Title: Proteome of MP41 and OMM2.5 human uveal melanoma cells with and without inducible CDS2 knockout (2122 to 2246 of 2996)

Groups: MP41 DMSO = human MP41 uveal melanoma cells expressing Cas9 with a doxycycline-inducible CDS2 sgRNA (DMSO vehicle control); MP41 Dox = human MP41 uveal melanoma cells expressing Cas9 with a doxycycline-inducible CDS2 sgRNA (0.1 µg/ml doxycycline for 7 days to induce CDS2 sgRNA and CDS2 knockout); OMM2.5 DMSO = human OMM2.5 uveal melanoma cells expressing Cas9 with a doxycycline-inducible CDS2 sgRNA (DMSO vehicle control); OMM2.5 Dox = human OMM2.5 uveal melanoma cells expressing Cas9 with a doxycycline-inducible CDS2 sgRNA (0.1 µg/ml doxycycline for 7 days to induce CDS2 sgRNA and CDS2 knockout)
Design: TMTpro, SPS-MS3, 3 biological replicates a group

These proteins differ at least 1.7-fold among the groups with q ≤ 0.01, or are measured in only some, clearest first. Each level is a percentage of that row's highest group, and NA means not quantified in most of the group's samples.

gene name	protein name	MP41 DMSO	MP41 Dox	OMM2.5 DMSO	OMM2.5 Dox
DGCR8	Microprocessor complex subunit DGCR8	100	85	70	50
AMFR	E3 ubiquitin-protein ligase AMFR	100	86	70	50
CIB1	Calcium and integrin-binding protein 1	51	45	100	65
CDK14	Cyclin-dependent kinase 14	48	47	100	71
DDAH1	N(G),N(G)-dimethylarginine dimethylaminohydrolase 1	100	99	46	45
SMG6	Telomerase-binding protein EST1A	100	94	61	51
JMJD1C	Probable JmjC domain-containing histone demethylation protein 2C	56	57	100	94
PSEN2	Presenilin-2	36	49	71	100
TSC1	Hamartin	51	59	90	100
NQO2	Ribosyldihydronicotinamide dehydrogenase [quinone]	50	51	79	100
GPR180	Integral membrane protein GPR180	55	51	83	100
FLCN	Folliculin	100	98	69	50
CES2	Cocaine esterase	69	100	42	60
RUVBL1	RuvB-like 1	55	56	91	100
KDM5B	Lysine-specific demethylase 5B	49	51	100	100
TMCC1	Transmembrane and coiled-coil domains protein 1	100	97	51	76
USP24	Ubiquitin carboxyl-terminal hydrolase 24	99	100	59	53
MAF1	Repressor of RNA polymerase III transcription MAF1 homolog	48	59	95	100
PRKCA	Protein kinase C alpha type	44	46	82	100
HSPB1	Heat shock protein beta-1	48	52	81	100
OCIAD1	OCIA domain-containing protein 1	55	42	100	92
GPR107	Protein GPR107	49	54	80	100
C5orf24	UPF0461 protein C5orf24	100	95	48	61
TXNDC12	Thioredoxin domain-containing protein 12	100	90	46	53
RABEP1	Rab GTPase-binding effector protein 1	100	97	49	47
SLC1A4	Neutral amino acid transporter A	95	100	51	55
TIMM13	Mitochondrial import inner membrane translocase subunit Tim13	44	47	80	100
FABP3	Fatty acid-binding protein, heart	39	45	74	100
PALS1	Protein PALS1	100	86	77	53
TRIM68	E3 ubiquitin-protein ligase TRIM68	100	100	56	39
ATP6V0A4	V-type proton ATPase 116 kDa subunit a 4	44	41	69	100
ZC3H13	Zinc finger CCCH domain-containing protein 13	57	52	100	80
DAB2	Disabled homolog 2	100	95	52	47
RAB43	Ras-related protein Rab-43	40	60	66	100
APLF	Aprataxin and PNK-like factor	52	57	91	100
ATG9A	Autophagy-related protein 9A	48	50	100	86
ITSN1	Intersectin-1	100	98	58	49
RPA3	Replication protein A 14 kDa subunit	100	96	60	55
RIOK3	Serine/threonine-protein kinase RIO3	43	49	51	100
PAK2	Serine/threonine-protein kinase PAK 2	58	55	100	97
SMNDC1	Survival of motor neuron-related-splicing factor 30	100	90	54	30
AFDN	Afadin	96	100	50	53
RIF1	Telomere-associated protein RIF1	100	83	89	53
BAIAP2	BAR/IMD domain-containing adapter protein 2	51	55	93	100
SIGMAR1	Sigma non-opioid intracellular receptor 1	41	32	100	71
ARMCX3	Armadillo repeat-containing X-linked protein 3	100	71	96	55
KTI12	Protein KTI12 homolog	94	100	55	67
DDX59	Probable ATP-dependent RNA helicase DDX59	47	51	100	84
MLEC	Malectin	89	100	52	65
SLC12A6	Solute carrier family 12 member 6	48	52	100	90
KNTC1	Kinetochore-associated protein 1	100	94	71	48
PDK1	[Pyruvate dehydrogenase (acetyl-transferring)] kinase isozyme 1, mitochondrial	99	100	50	44
NCKAP5L	Nck-associated protein 5-like	43	55	96	100
BRD1	Bromodomain-containing protein 1	99	100	62	50
MELK	Maternal embryonic leucine zipper kinase	73	80	100	32
EIF4ENIF1	Eukaryotic translation initiation factor 4E transporter	100	99	61	54
ZMPSTE24	CAAX prenyl protease 1 homolog	56	54	78	100
NOC3L	Nucleolar complex protein 3 homolog	51	52	82	100
CTNNBL1	Beta-catenin-like protein 1	100	98	57	63
AK1	Adenylate kinase isoenzyme 1	52	58	89	100
OMA1	Metalloendopeptidase OMA1, mitochondrial	100	96	50	56
PCNT	Pericentrin	89	100	65	55
LSM11	U7 snRNA-associated Sm-like protein LSm11	51	46	100	95
ESYT2	Extended synaptotagmin-2	60	53	100	72
R3HDM2	R3H domain-containing protein 2	100	95	57	43
BZW1	eIF5-mimic protein 2	59	53	100	87
EPG5	Ectopic P granules protein 5 homolog	97	100	53	63
KSR1	Kinase suppressor of Ras 1	86	100	50	58
RP9	Retinitis pigmentosa 9 protein	98	100	54	58
UCK2	Uridine-cytidine kinase 2	48	46	100	70
LMF2	Lipase maturation factor 2	100	88	52	50
STX18	Syntaxin-18	53	52	82	100
CIAPIN1	Anamorsin	100	95	52	51
DMXL1	DmX-like protein 1	95	100	48	50
FEM1B	Protein fem-1 homolog B	100	98	61	51
POLD1	DNA polymerase delta catalytic subunit	100	94	89	48
MAFG	Transcription factor MafG	100	98	67	53
ATF2	Cyclic AMP-dependent transcription factor ATF-2	44	45	100	85
AP3B1	AP-3 complex subunit beta-1	96	100	53	60
SLBP	Histone RNA hairpin-binding protein	100	91	95	43
RCC2	Protein RCC2	100	97	57	47
SPTY2D1	Protein SPT2 homolog	100	91	51	46
PLEKHG3	Pleckstrin homology domain-containing family G member 3	96	100	75	56
SPPL3	Signal peptide peptidase-like 3	85	53	100	48
SERPINE2	Glia-derived nexin	36	34	38	100
HINT2	Adenosine 5'-monophosphoramidase HINT2	28	29	74	100
SIK2	Serine/threonine-protein kinase SIK2	56	59	100	98
CPNE2	Copine-2	45	39	100	56
BLZF1	Golgin-45	47	58	68	100
APTX	Aprataxin	50	56	92	100
PUM3	Pumilio homolog 3	54	59	81	100
ATP13A3	Polyamine-transporting ATPase 13A3	100	73	79	46
OCRL	Inositol polyphosphate 5-phosphatase OCRL	96	100	54	58
SPECC1	Cytospin-B	100	94	54	59
TRIM28	Transcription intermediary factor 1-beta	100	95	55	57
USP13	Ubiquitin carboxyl-terminal hydrolase 13	95	100	68	51
SLC41A3	Solute carrier family 41 member 3	100	83	69	48
FOXP1	Forkhead box protein P1	100	98	83	52
SELENOS	Selenoprotein S	94	100	55	64
ADA	Adenosine deaminase	54	57	83	100
TAF2	Transcription initiation factor TFIID subunit 2	51	49	100	85
COPB1	Coatomer subunit beta	53	62	72	100
SUPV3L1	ATP-dependent RNA helicase SUPV3L1, mitochondrial	57	58	75	100
SH3BP5L	SH3 domain-binding protein 5-like	45	46	100	93
AVL9	Late secretory pathway protein AVL9 homolog	60	53	91	100
PLXNB2	Plexin-B2	98	100	66	55
DDB1	DNA damage-binding protein 1	100	98	57	57
XPO7	Exportin-7	100	91	55	54
IDH3G	Isocitrate dehydrogenase [NAD] subunit gamma, mitochondrial	91	100	47	81
GIT2	ARF GTPase-activating protein GIT2	56	56	100	83
HECTD1	E3 ubiquitin-protein ligase HECTD1	49	51	100	79
CDC42EP1	Cdc42 effector protein 1	35	39	52	100
CRTAP	Cartilage-associated protein	93	100	48	44
PPM1D	Protein phosphatase 1D	94	100	86	52
CDK2	Cyclin-dependent kinase 2	94	100	67	56
PARP1	Poly [ADP-ribose] polymerase 1	53	56	100	94
CSDE1	Cold shock domain-containing protein E1	100	91	74	54
TFDP2	Transcription factor Dp-2	51	54	95	100
PPAN	Suppressor of SWI4 1 homolog	53	53	87	100
SNTB2	Beta-2-syntrophin	100	98	60	54
SUZ12	Polycomb protein SUZ12	100	93	80	52
CHD1	Chromodomain-helicase-DNA-binding protein 1	100	97	56	53
RTN3	Reticulon-3	100	100	55	76
LARS1	Leucine--tRNA ligase, cytoplasmic	56	61	80	100
LBR	Delta(14)-sterol reductase LBR	53	50	100	79